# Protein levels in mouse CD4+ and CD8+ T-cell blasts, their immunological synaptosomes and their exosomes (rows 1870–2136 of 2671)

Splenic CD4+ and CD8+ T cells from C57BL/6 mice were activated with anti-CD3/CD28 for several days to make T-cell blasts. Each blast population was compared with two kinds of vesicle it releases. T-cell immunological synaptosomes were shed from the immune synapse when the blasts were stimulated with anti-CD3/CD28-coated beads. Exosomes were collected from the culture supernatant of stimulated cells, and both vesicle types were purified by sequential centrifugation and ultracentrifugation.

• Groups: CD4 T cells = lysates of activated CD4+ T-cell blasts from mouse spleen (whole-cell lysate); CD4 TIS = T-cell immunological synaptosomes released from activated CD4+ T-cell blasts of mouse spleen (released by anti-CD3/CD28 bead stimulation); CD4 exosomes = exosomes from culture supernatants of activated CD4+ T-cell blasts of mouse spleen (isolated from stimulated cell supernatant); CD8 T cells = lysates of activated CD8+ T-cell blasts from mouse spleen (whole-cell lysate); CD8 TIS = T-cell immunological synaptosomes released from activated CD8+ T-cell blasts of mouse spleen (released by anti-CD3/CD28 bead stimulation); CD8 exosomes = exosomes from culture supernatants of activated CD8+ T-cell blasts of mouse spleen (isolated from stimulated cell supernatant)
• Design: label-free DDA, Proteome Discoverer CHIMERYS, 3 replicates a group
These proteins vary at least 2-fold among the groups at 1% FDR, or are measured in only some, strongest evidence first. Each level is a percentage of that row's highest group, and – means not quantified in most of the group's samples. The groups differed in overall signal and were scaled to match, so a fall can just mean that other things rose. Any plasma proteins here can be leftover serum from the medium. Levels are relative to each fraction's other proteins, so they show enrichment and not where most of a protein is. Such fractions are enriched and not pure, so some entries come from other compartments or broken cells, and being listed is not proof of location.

symbol,accession,protein,CD4 T cells,CD4 TIS,CD4 exosomes,CD8 T cells,CD8 TIS,CD8 exosomes
Mtr,A6H5Y3,Methionine synthase,19,14,100,18,42,16
Rab27a,Q9ERI2,Ras-related protein Rab-27A,16,78,17,29,25,100
Cltc,Q68FD5,Clathrin heavy chain 1,33,29,18,32,13,100
Stt3b,Q3TDQ1,Dolichyl-diphosphooligosaccharide--protein glycosyltransferase subunit STT3B,100,49,97,71,9,31
Hnrnpul2,Q00PI9,Heterogeneous nuclear ribonucleoprotein U-like protein 2,87,25,100,67,67,59
Vps36,Q91XD6,Vacuolar protein-sorting-associated protein 36,30,79,100,30,76,63
F2rl3,O88634,Proteinase-activated receptor 4,–,100,14,–,15,36
Tprg1l,Q9DBS2,Tumor protein p63-regulated gene 1-like protein,18,100,55,14,42,42
Gars1,Q9CZD3,Glycine--tRNA ligase,65,55,17,93,100,69
Gnptab,Q69ZN6,N-acetylglucosamine-1-phosphotransferase subunits alpha/beta,64,62,15,58,14,100
Atxn10,P28658,Ataxin-10,72,100,28,85,74,59
Nup58,Q8R332,Nucleoporin p58/p45,100,19,–,94,–,–
Hirip3,Q8BLH7,HIRA-interacting protein 3,16,–,–,–,–,100
Ap3m1,Q9JKC8,AP-3 complex subunit mu-1,66,26,13,100,14,15
Rpl18,P35980,Large ribosomal subunit protein eL18,40,36,100,45,89,53
Ahcyl2,Q68FL4,Putative adenosylhomocysteinase 3,24,–,–,20,–,100
Pbdc1,Q9D0B6,Protein PBDC1,100,58,25,97,13,54
Tmem33,Q9CR67,Transmembrane protein 33,67,18,100,100,99,80
Osbp,Q3B7Z2,Oxysterol-binding protein 1,47,52,13,51,60,100
Cacybp,Q9CXW3,Calcyclin-binding protein,100,65,24,97,20,87
Hm13,Q9D8V0,Signal peptide peptidase,65,22,100,66,70,43
Itm2c,Q91VK4,Integral membrane protein 2C,–,–,15,–,–,100
Faf1,P54731,FAS-associated factor 1,93,46,17,100,30,53
Gtf3c1,Q8K284,General transcription factor 3C polypeptide 1,13,100,12,15,42,14
Gsto1,O09131,Glutathione S-transferase omega-1,18,30,100,24,36,46
Dhrs7,Q9CXR1,Dehydrogenase/reductase SDR family member 7,60,–,36,100,13,–
Ccr2,P51683,C-C chemokine receptor type 2,–,9,28,–,100,53
Atg3,Q9CPX6,Ubiquitin-like-conjugating enzyme ATG3,89,8,–,100,–,81
Ythdf3,Q8BYK6,YTH domain-containing family protein 3,11,–,–,13,100,–
Actr1a,P61164,Alpha-centractin,79,15,42,78,23,100
Ubr5,Q80TP3,E3 ubiquitin-protein ligase UBR5,64,84,11,72,11,100
Camk4,P08414,Calcium/calmodulin-dependent protein kinase type IV,97,82,23,100,56,29
Rcsd1,Q3UZA1,CapZ-interacting protein,15,100,–,31,54,–
Nat2,P50295,Arylamine N-acetyltransferase 2,–,100,10,–,64,–
Slc25a5,P51881,ADP/ATP translocase 2,100,41,44,86,56,21
Gba1,P17439,Lysosomal acid glucosylceramidase,17,42,59,18,100,43
Papola,Q61183,Poly(A) polymerase alpha,100,56,14,78,17,47
Ankfy1,Q810B6,Rabankyrin-5,48,33,16,37,100,30
Wipf1,Q8K1I7,WAS/WASL-interacting protein family member 1,25,100,16,24,29,20
Fam111a,Q9D2L9,Serine protease FAM111A,51,23,–,45,17,100
Utp3,Q9JI13,Something about silencing protein 10,100,–,–,71,–,12
Pfkm,P47857,"ATP-dependent 6-phosphofructokinase, muscle type",100,14,–,53,–,–
Canx,P35564,Calnexin,65,17,100,56,75,38
Pacsin1,Q61644,Protein kinase C and casein kinase substrate in neurons protein 1,–,47,22,–,18,100
Zfp36l1,P23950,mRNA decay activator protein ZFP36L1,15,100,–,9,–,–
Herc4,Q6PAV2,Probable E3 ubiquitin-protein ligase HERC4,100,49,21,88,33,–
Clcn5,Q9WVD4,H(+)/Cl(-) exchange transporter 5,18,100,31,21,26,86
Mat2b,Q99LB6,Methionine adenosyltransferase 2 subunit beta,100,–,–,80,8,21
Rps3a,P97351,Small ribosomal subunit protein eS1,65,21,100,62,41,46
Nudcd1,Q6PIP5,NudC domain-containing protein 1,77,53,19,60,14,100
Smc4,Q8CG47,Structural maintenance of chromosomes protein 4,100,45,25,83,64,21
Eef1b,O70251,Elongation factor 1-beta,71,25,74,100,69,27
Galnt3,P70419,Polypeptide N-acetylgalactosaminyltransferase 3,13,19,98,17,100,24
Anp32a,O35381,Acidic leucine-rich nuclear phosphoprotein 32 family member A,100,19,63,64,24,31
Npm3,Q9CPP0,Nucleoplasmin-3,30,100,8,26,12,41
Kars1,Q99MN1,Lysine--tRNA ligase,95,28,24,100,35,64
Pdap1,Q3UHX2,28 kDa heat- and acid-stable phosphoprotein,27,86,21,39,60,100
Rpl8,P62918,Large ribosomal subunit protein uL2,29,26,84,29,100,23
Metap1,Q8BP48,Methionine aminopeptidase 1,91,16,27,100,24,25
Glrx,Q9QUH0,Glutaredoxin-1,30,24,11,60,16,100
Ctla2a,P12399,Protein CTLA-2-alpha,–,81,100,13,73,18
Lzic,Q8K3C3,Protein LZIC,93,61,11,100,14,–
Ndufc2,Q9CQ54,NADH dehydrogenase [ubiquinone] 1 subunit C2,74,–,100,28,–,15
Steap3,Q8CI59,Metalloreductase STEAP3,–,100,12,–,–,–
Cse1l,Q9ERK4,Exportin-2,100,34,27,84,45,58
Esyt1,Q3U7R1,Extended synaptotagmin-1,42,35,100,40,48,64
Tor1aip1,Q921T2,Torsin-1A-interacting protein 1,78,–,100,61,26,11
Cdc40,Q9DC48,Pre-mRNA-processing factor 17,14,100,20,14,22,52
Snd1,Q78PY7,Staphylococcal nuclease domain-containing protein 1,100,34,34,100,55,33
Trappc1,Q5NCF2,Trafficking protein particle complex subunit 1,52,28,11,38,9,100
Ncln,Q8VCM8,BOS complex subunit NCLN,76,21,59,100,50,33
Bcl2l1,Q64373,Bcl-2-like protein 1,90,–,66,100,–,14
Tnfrsf1b,P25119,Tumor necrosis factor receptor superfamily member 1B,–,27,31,–,100,13
Phax,Q9JJT9,Phosphorylated adapter RNA export protein,24,19,–,25,–,100
Dgcr8,Q9EQM6,Microprocessor complex subunit DGCR8,41,–,100,33,16,–
Ddx46,Q569Z5,Probable ATP-dependent RNA helicase DDX46,39,24,100,34,46,62
Fas,P25446,Tumor necrosis factor receptor superfamily member 6,26,56,100,34,66,39
Abhd16a,Q9Z1Q2,Phosphatidylserine lipase ABHD16A,33,54,80,20,100,30
Sar1b,Q9CQC9,Small COPII coat GTPase SAR1B,66,27,44,57,44,100
Atp6v1d,P57746,V-type proton ATPase subunit D,100,17,35,73,24,20
Ywhag,P61982,14-3-3 protein gamma,22,78,100,24,87,60
Larp7,Q05CL8,La-related protein 7,100,16,94,93,41,15
Rps6ka5,Q8C050,Ribosomal protein S6 kinase alpha-5,21,19,31,32,100,–
Rpl22l1,Q9D7S7,Ribosomal protein eL22-like 1,52,–,–,100,76,11
Ppwd1,Q8CEC6,Peptidylprolyl isomerase domain and WD repeat-containing protein 1,100,26,12,78,14,54
Ftl1,P29391,Ferritin light chain 1,18,20,–,38,–,100
Ewsr1,Q61545,RNA-binding protein EWS,92,–,100,69,67,17
Dnpep,Q9Z2W0,Aspartyl aminopeptidase,69,69,23,72,14,100
Rictor,Q6QI06,Rapamycin-insensitive companion of mTOR,11,100,15,9,21,16
Ptbp3,Q8BHD7,Polypyrimidine tract-binding protein 3,79,48,47,58,100,26
Ints3,Q7TPD0,Integrator complex subunit 3,97,36,49,100,43,11
Ktn1,Q61595,Kinectin,38,100,–,10,–,45
Suclg2,Q9Z2I8,"Succinate--CoA ligase [GDP-forming] subunit beta, mitochondrial",100,39,86,81,95,22
Gmpr2,Q99L27,GMP reductase 2,14,12,100,29,49,–
Lsm12,Q9D0R8,Protein LSM12,68,16,–,100,12,60
Pik3r1,P26450,Phosphatidylinositol 3-kinase regulatory subunit alpha,19,52,23,21,100,10
Rrp1,P56183,Ribosomal RNA processing protein 1 homolog A,72,100,11,72,25,83
Tmem50a,Q9CXL1,Transmembrane protein 50A,–,16,–,–,100,15
Rrs1,Q9CYH6,Ribosome biogenesis regulatory protein homolog,45,15,68,48,100,17
Tm9sf2,P58021,Transmembrane 9 superfamily member 2,21,9,100,29,22,88
Bud31,Q6PGH1,Protein BUD31 homolog,93,15,20,100,28,36
Rock1,P70335,Rho-associated protein kinase 1,21,73,100,24,79,22
Kdm2a,P59997,Lysine-specific demethylase 2A,100,19,–,69,–,–
Ccdc69,Q3TCJ8,Coiled-coil domain-containing protein 69,–,100,12,–,21,21
Nup85,Q8R480,Nuclear pore complex protein Nup85,96,–,–,100,–,25
Exosc6,Q8BTW3,Exosome complex component MTR3,83,–,–,100,–,20
Rars2,Q3U186,"Probable arginine--tRNA ligase, mitochondrial",36,100,14,36,16,47
Hars1,Q61035,"Histidine--tRNA ligase, cytoplasmic",67,48,33,83,32,100
Scp2,P32020,Sterol carrier protein 2,88,15,100,65,28,–
Ass1,P16460,Argininosuccinate synthase,84,100,89,29,47,32
Comt,O88587,Catechol O-methyltransferase,78,–,–,100,18,76
Rpl4,Q9D8E6,Large ribosomal subunit protein uL4,98,38,87,95,64,100
Pex3,Q9QXY9,Peroxisomal biogenesis factor 3,24,9,–,29,–,100
Nup50,Q9JIH2,Nuclear pore complex protein Nup50,70,61,100,89,96,15
Rbm27,Q5SFM8,RNA-binding protein 27,100,17,–,87,–,64
Rps25,P62852,Small ribosomal subunit protein eS25,91,30,43,100,34,41
Crmp1,P97427,Dihydropyrimidinase-related protein 1,100,75,37,40,29,11
Eif4a2,P10630,Eukaryotic initiation factor 4A-II,23,57,100,24,100,52
Tmem201,A2A8U2,Transmembrane protein 201,42,11,–,41,–,100
Slc25a1,Q8JZU2,"Tricarboxylate transport protein, mitochondrial",100,–,–,61,–,16
Usp8,Q80U87,Ubiquitin carboxyl-terminal hydrolase 8,34,100,12,29,17,–
Dlst,Q9D2G2,"Dihydrolipoyllysine-residue succinyltransferase component of 2-oxoglutarate dehydrogenase complex, mitochondrial",100,22,–,82,17,–
Gpx1,P11352,Glutathione peroxidase 1,94,100,14,60,36,51
Eci2,Q9WUR2,Enoyl-CoA delta isomerase 2,100,–,21,72,–,–
Caprin1,Q60865,Caprin-1,100,60,16,97,21,68
Psmd11,Q8BG32,26S proteasome non-ATPase regulatory subunit 11,83,14,56,92,43,100
Cdk6,Q64261,Cyclin-dependent kinase 6,34,44,100,33,30,18
Huwe1,Q7TMY8,E3 ubiquitin-protein ligase HUWE1,35,88,100,28,75,38
Riox2,Q8CD15,Ribosomal oxygenase 2,26,25,96,33,100,23
Atp5po,Q9DB20,"ATP synthase peripheral stalk subunit OSCP, mitochondrial",100,35,23,90,58,19
Mettl13,Q91YR5,eEF1A lysine and N-terminal methyltransferase,29,29,100,24,67,11
Them6,Q80ZW2,Protein THEM6,76,12,100,100,61,95
Stx6,Q9JKK1,Syntaxin-6,17,71,46,10,20,100
Sap18,O55128,Histone deacetylase complex subunit SAP18,69,15,100,52,95,17
Srrm2,Q8BTI8,Serine/arginine repetitive matrix protein 2,99,46,26,100,36,22
Prpf38a,Q4FK66,Pre-mRNA-splicing factor 38A,100,22,16,82,27,37
Lime1,Q9EQR5,Lck-interacting transmembrane adapter 1,–,62,16,–,35,100
Anapc4,Q91W96,Anaphase-promoting complex subunit 4,25,100,–,18,45,51
Rnmt,Q9D0L8,mRNA cap guanine-N(7) methyltransferase,35,58,49,30,100,27
Uba1,Q02053,Ubiquitin-like modifier-activating enzyme 1,23,20,100,21,32,19
Nomo1,Q6GQT9,BOS complex subunit NOMO1,85,14,26,100,45,22
Nelfcd,Q922L6,Negative elongation factor D,98,27,–,100,–,39
Stxbp6,Q8R3T5,Syntaxin-binding protein 6,12,100,34,–,15,31
Hagh,Q99KB8,"Hydroxyacylglutathione hydrolase, mitochondrial",–,100,–,–,11,–
Ddx42,Q810A7,ATP-dependent RNA helicase DDX42,100,25,17,94,38,31
Map2k5,Q9WVS7,Dual specificity mitogen-activated protein kinase kinase 5,–,14,100,–,39,44
Ccdc88c,Q6VGS5,Protein Daple,11,12,–,22,22,100
Ptk2b,Q9QVP9,Protein-tyrosine kinase 2-beta,29,84,33,38,100,32
Slc11a2,P49282,Natural resistance-associated macrophage protein 2,29,100,15,9,98,12
Eif2b2,Q99LD9,Translation initiation factor eIF2B subunit beta,61,31,20,78,18,100
Dhx9,O70133,ATP-dependent RNA helicase A,100,20,54,91,30,42
Ncdn,Q9Z0E0,Neurochondrin,62,98,23,100,12,16
Noc3l,Q8VI84,Nucleolar complex protein 3 homolog,97,16,–,100,–,36
Dpp9,Q8BVG4,Dipeptidyl peptidase 9,39,16,100,58,22,21
Exosc5,Q9CRA8,Exosome complex component RRP46,64,–,100,56,89,15
Flii,Q9JJ28,Protein flightless-1 homolog,100,56,21,77,26,71
Anxa1,P10107,Annexin A1,26,15,100,17,17,41
Prpsap2,Q8R574,Phosphoribosyl pyrophosphate synthase-associated protein 2,90,–,–,100,26,62
D3Ertd751e,Q8BGN2,UPF0462 protein C4orf33 homolog,–,100,51,–,35,25
Gpr18,Q8K1Z6,N-arachidonyl glycine receptor,–,26,26,–,100,17
Cdk5,P49615,Cyclin-dependent kinase 5,28,100,16,16,29,18
Carm1,Q9WVG6,Histone-arginine methyltransferase CARM1,86,19,21,100,23,58
Nhlrc2,Q8BZW8,NHL repeat-containing protein 2,19,33,100,23,–,–
Dctn3,Q9Z0Y1,Dynactin subunit 3,100,41,–,94,37,21
Dido1,Q8C9B9,Death-inducer obliterator 1,23,100,–,20,81,–
Hsdl2,Q2TPA8,Hydroxysteroid dehydrogenase-like protein 2,36,28,30,52,100,12
Rab6a,P35279,Ras-related protein Rab-6A,28,60,100,26,81,93
Cds2,Q99L43,Phosphatidate cytidylyltransferase 2,99,15,–,100,–,–
Afm,O89020,Afamin,–,–,15,–,–,100
Srrt,Q99MR6,Serrate RNA effector molecule homolog,49,19,100,40,37,33
Nbeal2,Q6ZQA0,Neurobeachin-like protein 2,75,38,11,100,61,30
Arhgap25,Q8BYW1,Rho GTPase-activating protein 25,35,100,40,11,70,18
Cap1,P40124,Adenylyl cyclase-associated protein 1,34,97,51,30,100,51
Il12rb1,Q60837,Interleukin-12 receptor subunit beta-1,–,62,92,–,100,19
Atl3,Q91YH5,Atlastin-3,100,28,83,83,17,54
Mrpl15,Q9CPR5,Large ribosomal subunit protein uL15m,100,–,–,94,–,14
Nudt4,Q8R2U6,Diphosphoinositol polyphosphate phosphohydrolase 2,25,87,–,–,–,100
Gne,Q91WG8,Bifunctional UDP-N-acetylglucosamine 2-epimerase/N-acetylmannosamine kinase,14,100,38,32,31,60
Arid1a,A2BH40,AT-rich interactive domain-containing protein 1A,36,54,100,28,79,23
Krr1,Q8BGA5,KRR1 small subunit processome component homolog,89,20,32,100,19,27
Arl8a,Q8VEH3,ADP-ribosylation factor-like protein 8A,18,–,80,–,100,–
Atp5pb,Q9CQQ7,"ATP synthase peripheral stalk subunit b, mitochondrial",100,41,77,80,72,16
Plcb3,P51432,"1-phosphatidylinositol 4,5-bisphosphate phosphodiesterase beta-3",21,100,17,22,18,39
Ankrd13a,Q80UP5,Ankyrin repeat domain-containing protein 13A,43,77,17,36,–,100
Lrp6,O88572,Low-density lipoprotein receptor-related protein 6,100,29,72,66,33,29
Uqcrb,Q9D855,Cytochrome b-c1 complex subunit 7,16,66,100,–,70,–
Magoh,P61327,Protein mago nashi homolog,70,40,73,74,100,20
Ndufa5,Q9CPP6,NADH dehydrogenase [ubiquinone] 1 alpha subcomplex subunit 5,99,–,25,99,–,100
Sh3bgrl3,Q91VW3,SH3 domain-binding glutamic acid-rich-like protein 3,23,31,100,20,78,18
Csde1,Q91W50,Cold shock domain-containing protein E1,100,20,81,98,76,60
Rab4b,Q91ZR1,Ras-related protein Rab-4B,18,100,50,24,22,72
Cisd1,Q91WS0,CDGSH iron-sulfur domain-containing protein 1,87,–,96,100,23,29
Tmem9b,Q9JJR8,Transmembrane protein 9B,–,100,83,11,48,85
Pdk1,Q8BFP9,"[Pyruvate dehydrogenase (acetyl-transferring)] kinase isozyme 1, mitochondrial",100,–,–,80,–,27
Aaas,P58742,Aladin,100,16,46,96,43,29
Dennd4c,A6H8H2,DENN domain-containing protein 4C,77,89,64,70,100,18
Zranb2,Q9R020,Zinc finger Ran-binding domain-containing protein 2,35,–,100,41,–,22
Lum,P51885,Lumican,–,24,18,–,–,100
Bin1,O08539,Myc box-dependent-interacting protein 1,80,98,11,100,23,57
Ppp1cb,P62141,Serine/threonine-protein phosphatase PP1-beta catalytic subunit,37,87,87,31,61,100
Rapgef2,Q8CHG7,Rap guanine nucleotide exchange factor 2,39,100,13,–,24,–
Ap2s1,P62743,AP-2 complex subunit sigma,20,73,44,30,69,100
Ube2m,P61082,NEDD8-conjugating enzyme Ubc12,20,93,100,35,96,66
Eif4g2,Q62448,Eukaryotic translation initiation factor 4 gamma 2,85,35,31,100,50,39
Rpl3,P27659,Large ribosomal subunit protein uL3,41,22,100,42,81,39
Cops3,O88543,COP9 signalosome complex subunit 3,15,34,100,15,67,14
Sec13,Q9D1M0,Protein SEC13 homolog,99,27,27,100,38,51
Rbm39,Q8VH51,RNA-binding protein 39,26,20,100,24,57,30
Zfr,O88532,Zinc finger RNA-binding protein,17,100,21,17,12,44
Actr8,Q8R2S9,Actin-related protein 8,–,–,16,–,15,100
Cndp2,Q9D1A2,Cytosolic non-specific dipeptidase,70,65,27,72,39,100
Smad2,Q62432,Mothers against decapentaplegic homolog 2,74,100,12,60,–,70
Acsl5,Q8JZR0,Long-chain-fatty-acid--CoA ligase 5,89,29,48,100,57,26
Madd,Q80U28,MAP kinase-activating death domain protein,40,52,16,26,100,23
Ddb2,Q99J79,DNA damage-binding protein 2,17,–,100,21,–,–
Rrp1b,Q91YK2,Ribosomal RNA processing protein 1 homolog B,88,23,–,100,–,49
Cyrib,Q921M7,CYFIP-related Rac1 interactor B,27,79,36,25,58,100
Rexo2,Q9D8S4,"Oligoribonuclease, mitochondrial",71,39,100,41,49,21
Hlcs,Q920N2,Biotin--protein ligase,–,–,–,–,15,100
Rps27a,P62983,Ubiquitin-ribosomal protein eS31 fusion protein,27,41,100,26,31,97
Ddx52,Q8K301,Probable ATP-dependent RNA helicase DDX52,100,–,91,78,–,20
Ptpn22,P29352,Tyrosine-protein phosphatase non-receptor type 22,15,31,58,14,81,100
Eed,Q921E6,Polycomb protein EED,51,15,100,45,78,30
Nfyc,P70353,Nuclear transcription factor Y subunit gamma,84,32,11,75,18,100
Snf8,Q9CZ28,Vacuolar-sorting protein SNF8,20,84,54,21,31,100
Spcs2,Q9CYN2,Signal peptidase complex subunit 2,21,30,30,17,12,100
Hexb,P20060,Beta-hexosaminidase subunit beta,49,21,100,24,42,20
Polr1a,O35134,DNA-directed RNA polymerase I subunit RPA1,90,21,20,100,14,17
Rpl24,Q8BP67,Large ribosomal subunit protein eL24,95,32,69,100,42,70
Bpnt2,Q80V26,"Golgi-resident adenosine 3',5'-bisphosphate 3'-phosphatase",–,18,100,–,–,28
Snx2,Q9CWK8,Sorting nexin-2,40,100,39,25,49,34
Vdac1,Q60932,Non-selective voltage-gated ion channel VDAC1,100,47,18,88,25,61
Dync1li2,Q6PDL0,Cytoplasmic dynein 1 light intermediate chain 2,49,–,12,60,26,100
Ranbp1,P34022,Ran-specific GTPase-activating protein,37,61,46,42,100,21
Aasdhppt,Q9CQF6,L-aminoadipate-semialdehyde dehydrogenase-phosphopantetheinyl transferase,100,–,18,76,–,–
Nol6,Q8R5K4,Nucleolar protein 6,52,29,42,65,100,18
Thada,A8C756,tRNA (32-2'-O)-methyltransferase regulator THADA,36,18,100,35,44,17
Smyd5,Q3TYX3,Protein-lysine N-trimethyltransferase SMYD5,42,49,–,100,11,–
Acap1,Q8K2H4,"Arf-GAP with coiled-coil, ANK repeat and PH domain-containing protein 1",35,100,30,31,54,56
Thumpd3,P97770,tRNA (guanine(6)-N(2))-methyltransferase THUMP3,100,41,32,97,32,51
Atp2a2,O55143,Sarcoplasmic/endoplasmic reticulum calcium ATPase 2,79,28,100,84,65,45
Sell,P18337,L-selectin,–,45,100,–,40,50
Mccc1,Q99MR8,"Methylcrotonoyl-CoA carboxylase subunit alpha, mitochondrial",33,100,–,19,–,–
Lars2,Q8VDC0,"Probable leucine--tRNA ligase, mitochondrial",100,–,23,70,–,–
Mtmr12,Q80TA6,Myotubularin-related protein 12,26,23,95,16,100,26
Tyro3,P55144,Tyrosine-protein kinase receptor TYRO3,–,–,100,–,–,14
Ywhaq,P68254,14-3-3 protein theta,33,100,64,35,96,57
Pacc1,Q9D771,Proton-activated chloride channel,–,70,100,–,60,25
Gpx3,P46412,Glutathione peroxidase 3,–,55,16,–,12,100
Rps5,P97461,Small ribosomal subunit protein uS7,81,20,73,81,100,43
Ncor1,Q60974,Nuclear receptor corepressor 1,93,–,–,100,–,20
Slc43a3,A2AVZ9,Equilibrative nucleobase transporter 1,29,65,14,23,31,100
Arhgap5,P97393,Rho GTPase-activating protein 5,22,40,–,15,100,–
Cnpy4,Q8BQ47,Protein canopy homolog 4,–,100,87,18,94,–
Psmd2,Q8VDM4,26S proteasome non-ATPase regulatory subunit 2,74,17,36,74,49,100
Cybc1,Q3TYS2,Cytochrome b-245 chaperone 1,85,17,93,100,49,52
Nampt,Q99KQ4,Nicotinamide phosphoribosyltransferase,96,56,27,100,30,100
Cnnm4,Q69ZF7,Metal transporter CNNM4,20,100,51,21,69,57
Map1lc3b,Q9CQV6,Microtubule-associated protein 1 light chain 3 beta,23,64,100,29,67,84
Ngdn,Q9DB96,Neuroguidin,80,–,–,100,–,18
Wwp1,Q8BZZ3,NEDD4-like E3 ubiquitin-protein ligase WWP1,–,–,100,14,41,–
Mios,Q8VE19,GATOR2 complex protein MIOS,24,44,100,22,43,40
Fbxl20,Q9CZV8,F-box/LRR-repeat protein 20,24,100,–,–,45,10
Smc2,Q8CG48,Structural maintenance of chromosomes protein 2,100,17,26,80,40,32
Pbk,Q9JJ78,Lymphokine-activated killer T-cell-originated protein kinase,60,100,–,81,16,22
Rnf213,E9Q555,E3 ubiquitin-protein ligase RNF213,27,87,48,39,61,100
Rbm4,Q8C7Q4,RNA-binding protein 4,26,100,–,24,–,45